# Total proteome of human MCF-10A, BT-549 and MDA-MB-231 breast cell lines (rows 1–141 of 1975)

BT-549 and MDA-MB-231 are triple-negative breast cancer cell lines, meaning they lack estrogen receptor, progesterone receptor and HER2. MCF-10A is a non-tumorigenic mammary epithelial line that serves as the non-cancer reference. Whole-cell pellets of all three lines were lysed and digested, and total protein was measured by data-independent acquisition. This total-protein profile accompanies a study of proteins captured by a telomeric G-quadruplex DNA bait.

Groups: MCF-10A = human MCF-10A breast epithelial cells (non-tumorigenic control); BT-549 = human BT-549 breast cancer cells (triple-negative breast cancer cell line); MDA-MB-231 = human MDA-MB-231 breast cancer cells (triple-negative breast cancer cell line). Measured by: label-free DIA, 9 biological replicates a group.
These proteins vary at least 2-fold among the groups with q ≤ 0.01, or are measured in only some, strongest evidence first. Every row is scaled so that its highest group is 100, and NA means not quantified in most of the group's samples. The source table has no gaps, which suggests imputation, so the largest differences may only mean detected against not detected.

S100A2 Protein S100-A2 [P29034] | MCF-10A = 100, BT-549 = <1, MDA-MB-231 = 4
SERPINB5 Serpin B5 [P36952] | MCF-10A = 100, BT-549 = <1, MDA-MB-231 = <1
NQO1 NAD(P)H dehydrogenase [quinone] 1 [P15559] | MCF-10A = 12, BT-549 = 100, MDA-MB-231 = <1
S100A9 Protein S100-A9 [P06702] | MCF-10A = 100, BT-549 = <1, MDA-MB-231 = <1
S100A8 Protein S100-A8 [P05109] | MCF-10A = 100, BT-549 = <1, MDA-MB-231 = <1
S100A4 Protein S100-A4 [P26447] | MCF-10A = 12, BT-549 = <1, MDA-MB-231 = 100
KRT7 Keratin, type II cytoskeletal 7 [P08729] | MCF-10A = 100, BT-549 = <1, MDA-MB-231 = 35
SFN 14-3-3 protein sigma [P31947] | MCF-10A = 100, BT-549 = <1, MDA-MB-231 = 16
S100A16 Protein S100-A16 [Q96FQ6] | MCF-10A = 100, BT-549 = <1, MDA-MB-231 = 15
DSP Desmoplakin [P15924] | MCF-10A = 100, BT-549 = <1, MDA-MB-231 = 7
TGM2 Protein-glutamine gamma-glutamyltransferase 2 [P21980] | MCF-10A = <1, BT-549 = 6, MDA-MB-231 = 100
DSG2 Desmoglein-2 [Q14126] | MCF-10A = 100, BT-549 = <1, MDA-MB-231 = 36
ITGB4 Integrin beta-4 [P16144] | MCF-10A = 100, BT-549 = <1, MDA-MB-231 = 25
KRT19 Keratin, type I cytoskeletal 19 [P08727] | MCF-10A = <1, BT-549 = <1, MDA-MB-231 = 100
MGST1 Microsomal glutathione S-transferase 1 [P10620] | MCF-10A = 100, BT-549 = <1, MDA-MB-231 = 19
EPS8L2 Epidermal growth factor receptor kinase substrate 8-like protein 2 [Q9H6S3] | MCF-10A = 54, BT-549 = <1, MDA-MB-231 = 100
FLNC Filamin-C [Q14315] | MCF-10A = <1, BT-549 = <1, MDA-MB-231 = 100
NDRG1 Protein NDRG1 [Q92597] | MCF-10A = 100, BT-549 = <1, MDA-MB-231 = 37
ANXA6 Annexin A6 [P08133] | MCF-10A = <1, BT-549 = 67, MDA-MB-231 = 100
ANPEP Aminopeptidase N [P15144] | MCF-10A = 100, BT-549 = 74, MDA-MB-231 = <1
LAMB3 Laminin subunit beta-3 [Q13751] | MCF-10A = 100, BT-549 = <1, MDA-MB-231 = 4
ANXA8 Annexin A8 [P13928] | MCF-10A = 100, BT-549 = <1, MDA-MB-231 = <1
CBR3 Carbonyl reductase [NADPH] 3 [O75828] | MCF-10A = <1, BT-549 = 72, MDA-MB-231 = 100
S100A14 Protein S100-A14 [Q9HCY8] | MCF-10A = 100, BT-549 = <1, MDA-MB-231 = <1
MAP1B Microtubule-associated protein 1B [P46821] | MCF-10A = <1, BT-549 = 69, MDA-MB-231 = 100
ANXA3 Annexin A3 [P12429] | MCF-10A = 84, BT-549 = <1, MDA-MB-231 = 100
AKR1C3 Aldo-keto reductase family 1 member C3 [P42330] | MCF-10A = 100, BT-549 = 1, MDA-MB-231 = 63
DSG3 Desmoglein-3 [P32926] | MCF-10A = 100, BT-549 = 1, MDA-MB-231 = <1
ATP1B1 Sodium/potassium-transporting ATPase subunit beta-1 [P05026] | MCF-10A = 26, BT-549 = <1, MDA-MB-231 = 100
FKBP5 Peptidyl-prolyl cis-trans isomerase FKBP5 [Q13451] | MCF-10A = 100, BT-549 = <1, MDA-MB-231 = 7
CMBL Carboxymethylenebutenolidase homolog [Q96DG6] | MCF-10A = 100, BT-549 = <1, MDA-MB-231 = 74
SPINT2 Kunitz-type protease inhibitor 2 [O43291] | MCF-10A = 16, BT-549 = <1, MDA-MB-231 = 100
RAC2 Ras-related C3 botulinum toxin substrate 2 [P15153] | MCF-10A = 27, BT-549 = <1, MDA-MB-231 = 100
CKMT1A Creatine kinase U-type, mitochondrial [P12532] | MCF-10A = 100, BT-549 = <1, MDA-MB-231 = <1
HSPA2 Heat shock-related 70 kDa protein 2 [P54652] | MCF-10A = 2, BT-549 = 100, MDA-MB-231 = <1
COL1A1 Collagen alpha-1(I) chain [P02452] | MCF-10A = 1, BT-549 = 100, MDA-MB-231 = <1
CTSC Dipeptidyl peptidase 1 [P53634] | MCF-10A = 100, BT-549 = <1, MDA-MB-231 = <1
BDH1 D-beta-hydroxybutyrate dehydrogenase, mitochondrial [Q02338] | MCF-10A = 100, BT-549 = 1, MDA-MB-231 = 41
SOD2 Superoxide dismutase [Mn], mitochondrial [P04179] | MCF-10A = 81, BT-549 = 100, MDA-MB-231 = 3
RCN3 Reticulocalbin-3 [Q96D15] | MCF-10A = 1, BT-549 = 100, MDA-MB-231 = 2
PDLIM4 PDZ and LIM domain protein 4 [P50479] | MCF-10A = 100, BT-549 = 1, MDA-MB-231 = 55
UNC13D Protein unc-13 homolog D [Q70J99] | MCF-10A = 1, BT-549 = <1, MDA-MB-231 = 100
SPANXB1 Sperm protein associated with the nucleus on the X chromosome B1 [Q9NS25] | MCF-10A = 1, BT-549 = <1, MDA-MB-231 = 100
TAGLN Transgelin [Q01995] | MCF-10A = 5, BT-549 = 100, MDA-MB-231 = <1
ARHGDIB Rho GDP-dissociation inhibitor 2 [P52566] | MCF-10A = 40, BT-549 = <1, MDA-MB-231 = 100
PKP2 Plakophilin-2 [Q99959] | MCF-10A = 100, BT-549 = <1, MDA-MB-231 = 22
CALB2 Calretinin [P22676] | MCF-10A = 1, BT-549 = <1, MDA-MB-231 = 100
EDIL3 EGF-like repeat and discoidin I-like domain-containing protein 3 [O43854] | MCF-10A = 2, BT-549 = 100, MDA-MB-231 = 37
TGFBI Transforming growth factor-beta-induced protein ig-h3 [Q15582] | MCF-10A = 100, BT-549 = 10, MDA-MB-231 = <1
LAMA3 Laminin subunit alpha-3 [Q16787] | MCF-10A = 100, BT-549 = <1, MDA-MB-231 = <1
F11R Junctional adhesion molecule A [Q9Y624] | MCF-10A = 100, BT-549 = 2, MDA-MB-231 = 28
PHGDH D-3-phosphoglycerate dehydrogenase [O43175] | MCF-10A = 100, BT-549 = 85, MDA-MB-231 = 5
ISG15 Ubiquitin-like protein ISG15 [P05161] | MCF-10A = 2, BT-549 = 100, MDA-MB-231 = 65
PKP3 Plakophilin-3 [Q9Y446] | MCF-10A = 100, BT-549 = <1, MDA-MB-231 = <1
OCIAD2 OCIA domain-containing protein 2 [Q56VL3] | MCF-10A = 100, BT-549 = 2, MDA-MB-231 = 73
LAMC2 Laminin subunit gamma-2 [Q13753] | MCF-10A = 100, BT-549 = <1, MDA-MB-231 = 1
ITGA6 Integrin alpha-6 [P23229] | MCF-10A = 100, BT-549 = 1, MDA-MB-231 = 28
MARCKSL1 MARCKS-related protein [P49006] | MCF-10A = 3, BT-549 = 100, MDA-MB-231 = 25
TGFB1I1 Transforming growth factor beta-1-induced transcript 1 protein [O43294] | MCF-10A = 1, BT-549 = 100, MDA-MB-231 = 100
TRIM29 Tripartite motif-containing protein 29 [Q14134] | MCF-10A = 100, BT-549 = 1, MDA-MB-231 = 1
FAM83H Protein FAM83H [Q6ZRV2] | MCF-10A = 100, BT-549 = 12, MDA-MB-231 = 2
ZNF185 Zinc finger protein 185 [O15231] | MCF-10A = 42, BT-549 = 2, MDA-MB-231 = 100
DDR2 Discoidin domain-containing receptor 2 [Q16832] | MCF-10A = 2, BT-549 = 100, MDA-MB-231 = 1
PRXL2A Peroxiredoxin-like 2A [Q9BRX8] | MCF-10A = 100, BT-549 = 1, MDA-MB-231 = 18
SQOR Sulfide:quinone oxidoreductase, mitochondrial [Q9Y6N5] | MCF-10A = 100, BT-549 = 4, MDA-MB-231 = 9
IFIT1 Antiviral innate immune response effector IFIT1 [P09914] | MCF-10A = 1, BT-549 = 60, MDA-MB-231 = 100
SDF4 45 kDa calcium-binding protein [Q9BRK5] | MCF-10A = 2, BT-549 = 100, MDA-MB-231 = 19
KRT8 Keratin, type II cytoskeletal 8 [P05787] | MCF-10A = 100, BT-549 = <1, MDA-MB-231 = 95
DDAH2 Putative hydrolase DDAH2 [O95865] | MCF-10A = 2, BT-549 = 100, MDA-MB-231 = 59
FSCN1 Fascin [Q16658] | MCF-10A = 100, BT-549 = 26, MDA-MB-231 = 6
ASS1 Argininosuccinate synthase [P00966] | MCF-10A = 100, BT-549 = 21, MDA-MB-231 = 1
THY1 Thy-1 membrane glycoprotein [P04216] | MCF-10A = 1, BT-549 = 100, MDA-MB-231 = 1
SLC16A1 Monocarboxylate transporter 1 [P53985] | MCF-10A = 100, BT-549 = 55, MDA-MB-231 = 2
GALK1 Galactokinase [P51570] | MCF-10A = 3, BT-549 = 67, MDA-MB-231 = 100
LGALS3BP Galectin-3-binding protein [Q08380] | MCF-10A = 56, BT-549 = 3, MDA-MB-231 = 100
IL18 Interleukin-18 [Q14116] | MCF-10A = 100, BT-549 = 2, MDA-MB-231 = 13
GJA1 Gap junction alpha-1 protein [P17302] | MCF-10A = 2, BT-549 = 100, MDA-MB-231 = 1
F3 Tissue factor [P13726] | MCF-10A = 2, BT-549 = 2, MDA-MB-231 = 100
CA2 Carbonic anhydrase 2 [P00918] | MCF-10A = 100, BT-549 = 1, MDA-MB-231 = 1
L1CAM Neural cell adhesion molecule L1 [P32004] | MCF-10A = 2, BT-549 = 2, MDA-MB-231 = 100
CAVIN2 Caveolae-associated protein 2 [O95810] | MCF-10A = 97, BT-549 = 2, MDA-MB-231 = 100
EML2 Echinoderm microtubule-associated protein-like 2 [O95834] | MCF-10A = 100, BT-549 = 3, MDA-MB-231 = 54
GPRC5A Retinoic acid-induced protein 3 [Q8NFJ5] | MCF-10A = 1, BT-549 = 43, MDA-MB-231 = 100
GNE Bifunctional UDP-N-acetylglucosamine 2-epimerase/N-acetylmannosamine kinase [Q9Y223] | MCF-10A = 3, BT-549 = 100, MDA-MB-231 = 90
SH3PXD2B SH3 and PX domain-containing protein 2B [A1X283] | MCF-10A = 100, BT-549 = 89, MDA-MB-231 = 2
PODXL Podocalyxin [O00592] | MCF-10A = 2, BT-549 = 1, MDA-MB-231 = 100
LAD1 Ladinin-1 [O00515] | MCF-10A = 100, BT-549 = 2, MDA-MB-231 = 2
CRIP2 Cysteine-rich protein 2 [P52943] | MCF-10A = 43, BT-549 = 100, MDA-MB-231 = 2
H1-3 Histone H1.3 [P16402] | MCF-10A = 100, BT-549 = 95, MDA-MB-231 = 3
HMOX1 Heme oxygenase 1 [P09601] | MCF-10A = <1, BT-549 = 100, MDA-MB-231 = <1
SLC16A3 Monocarboxylate transporter 4 [O15427] | MCF-10A = 100, BT-549 = 2, MDA-MB-231 = 90
ALDH1L2 Mitochondrial 10-formyltetrahydrofolate dehydrogenase [Q3SY69] | MCF-10A = 100, BT-549 = 23, MDA-MB-231 = 4
ACSS2 Acetyl-coenzyme A synthetase, cytoplasmic [Q9NR19] | MCF-10A = 100, BT-549 = 1, MDA-MB-231 = 68
SLC37A2 Glucose-6-phosphate exchanger SLC37A2 [Q8TED4] | MCF-10A = 2, BT-549 = 1, MDA-MB-231 = 100
PRKCA Protein kinase C alpha type [P17252] | MCF-10A = 3, BT-549 = 100, MDA-MB-231 = 84
HSD17B8 (3R)-3-hydroxyacyl-CoA dehydrogenase [Q92506] | MCF-10A = 100, BT-549 = 1, MDA-MB-231 = 1
ENDOD1 Endonuclease domain-containing 1 protein [O94919] | MCF-10A = 88, BT-549 = 3, MDA-MB-231 = 100
CDKN2A Cyclin-dependent kinase inhibitor 2A [P42771] | MCF-10A = 2, BT-549 = 100, MDA-MB-231 = 2
HMGN5 High mobility group nucleosome-binding domain-containing protein 5 [P82970] | MCF-10A = 100, BT-549 = 2, MDA-MB-231 = 1
ANLN Anillin [Q9NQW6] | MCF-10A = 3, BT-549 = 100, MDA-MB-231 = 92
GM2A Ganglioside GM2 activator [P17900] | MCF-10A = 100, BT-549 = 5, MDA-MB-231 = <1
SPARC SPARC [P09486] | MCF-10A = 2, BT-549 = 100, MDA-MB-231 = 2
KRT18 Keratin, type I cytoskeletal 18 [P05783] | MCF-10A = 93, BT-549 = <1, MDA-MB-231 = 100
RPL22L1 Ribosomal protein eL22-like [Q6P5R6] | MCF-10A = 100, BT-549 = 1, MDA-MB-231 = 1
CPOX Oxygen-dependent coproporphyrinogen-III oxidase, mitochondrial [P36551] | MCF-10A = 26, BT-549 = 1, MDA-MB-231 = 100
SCD Stearoyl-CoA desaturase [O00767] | MCF-10A = 10, BT-549 = 100, MDA-MB-231 = 6
ICAM1 Intercellular adhesion molecule 1 [P05362] | MCF-10A = 4, BT-549 = 56, MDA-MB-231 = 100
TFRC Transferrin receptor protein 1 [P02786] | MCF-10A = 10, BT-549 = 100, MDA-MB-231 = 90
MID1 E3 ubiquitin-protein ligase Midline-1 [O15344] | MCF-10A = 2, BT-549 = 100, MDA-MB-231 = 57
PPL Periplakin [O60437] | MCF-10A = 100, BT-549 = 2, MDA-MB-231 = 14
COL15A1 Collagen alpha-1(XV) chain [P39059] | MCF-10A = 4, BT-549 = 100, MDA-MB-231 = 2
FKBP10 Peptidyl-prolyl cis-trans isomerase FKBP10 [Q96AY3] | MCF-10A = 14, BT-549 = 100, MDA-MB-231 = 1
MUC1 Mucin-1 [P15941] | MCF-10A = 100, BT-549 = 20, MDA-MB-231 = 3
SFXN3 Sideroflexin-3 [Q9BWM7] | MCF-10A = 100, BT-549 = 3, MDA-MB-231 = 98
IRF6 Interferon regulatory factor 6 [O14896] | MCF-10A = 100, BT-549 = 1, MDA-MB-231 = 2
TYMS Thymidylate synthase [P04818] | MCF-10A = 3, BT-549 = 19, MDA-MB-231 = 100
JUP Junction plakoglobin [P14923] | MCF-10A = 100, BT-549 = 23, MDA-MB-231 = 6
OXCT1 Succinyl-CoA:3-ketoacid coenzyme A transferase 1, mitochondrial [P55809] | MCF-10A = 100, BT-549 = 42, MDA-MB-231 = 6
PLD3 5'-3' exonuclease PLD3 [Q8IV08] | MCF-10A = 7, BT-549 = 100, MDA-MB-231 = 24
TACSTD2 Tumor-associated calcium signal transducer 2 [P09758] | MCF-10A = 31, BT-549 = 3, MDA-MB-231 = 100
FSTL1 Follistatin-related protein 1 [Q12841] | MCF-10A = 2, BT-549 = 100, MDA-MB-231 = 3
CES2 Cocaine esterase [O00748] | MCF-10A = 100, BT-549 = 3, MDA-MB-231 = 3
HSD17B12 Very-long-chain 3-oxoacyl-CoA reductase [Q53GQ0] | MCF-10A = 100, BT-549 = 9, MDA-MB-231 = 42
CTSD Cathepsin D [P07339] | MCF-10A = 82, BT-549 = 7, MDA-MB-231 = 100
ITPR3 Inositol 1,4,5-trisphosphate-gated calcium channel ITPR3 [Q14573] | MCF-10A = 100, BT-549 = 2, MDA-MB-231 = 63
CD70 CD70 antigen [P32970] | MCF-10A = 3, BT-549 = 100, MDA-MB-231 = 2
LAMC1 Laminin subunit gamma-1 [P11047] | MCF-10A = 7, BT-549 = 100, MDA-MB-231 = 11
AHNAK2 Protein AHNAK2 [Q8IVF2] | MCF-10A = 100, BT-549 = 16, MDA-MB-231 = 10
ALOX15B Polyunsaturated fatty acid lipoxygenase ALOX15B [O15296] | MCF-10A = 100, BT-549 = 3, MDA-MB-231 = 2
MTAP S-methyl-5'-thioadenosine phosphorylase [Q13126] | MCF-10A = 3, BT-549 = 100, MDA-MB-231 = 2
SPON2 Spondin-2 [Q9BUD6] | MCF-10A = 3, BT-549 = 100, MDA-MB-231 = 3
UAP1 UDP-N-acetylhexosamine pyrophosphorylase [Q16222] | MCF-10A = 20, BT-549 = 100, MDA-MB-231 = 10
HPSE Heparanase [Q9Y251] | MCF-10A = <1, BT-549 = 100, MDA-MB-231 = 24
MAGED2 Melanoma-associated antigen D2 [Q9UNF1] | MCF-10A = 1, BT-549 = 43, MDA-MB-231 = 100
APOE Apolipoprotein E [P02649] | MCF-10A = 4, BT-549 = 100, MDA-MB-231 = 90
ADIRF Adipogenesis regulatory factor [Q15847] | MCF-10A = 100, BT-549 = 3, MDA-MB-231 = 22
HSD17B11 Estradiol 17-beta-dehydrogenase 11 [Q8NBQ5] | MCF-10A = 2, BT-549 = 2, MDA-MB-231 = 100
HLA-B HLA class I histocompatibility antigen, B alpha chain [P01889] | MCF-10A = 34, BT-549 = 4, MDA-MB-231 = 100
GSTM3 Glutathione S-transferase Mu 3 [P21266] | MCF-10A = 3, BT-549 = 64, MDA-MB-231 = 100
UGDH UDP-glucose 6-dehydrogenase [O60701] | MCF-10A = 9, BT-549 = 100, MDA-MB-231 = 13
GPX1 Glutathione peroxidase 1 [P07203] | MCF-10A = 100, BT-549 = 21, MDA-MB-231 = 10

MCF-10A is highest for a basal and squamous-type epithelial set: S100A2, maspin (SERPINB5), S100A8/A9, keratin 7, 14-3-3 sigma, desmoplakin, desmoglein-3, integrin beta-4 and laminin beta-3. BT-549 sits near the bottom for these junction and keratin proteins, which fits its mesenchymal character, while MDA-MB-231 is highest for S100A4 and TGM2 and lowest for NQO1, in line with the inactive NQO1 variant this line is known to carry. The lines are grown in different media, and the high FKBP5 in MCF-10A may partly reflect the glucocorticoid in its usual supplement. The nine replicates per line are three pellets, each analysed in triplicate LC–MS/MS runs, so they are not nine independent cultures.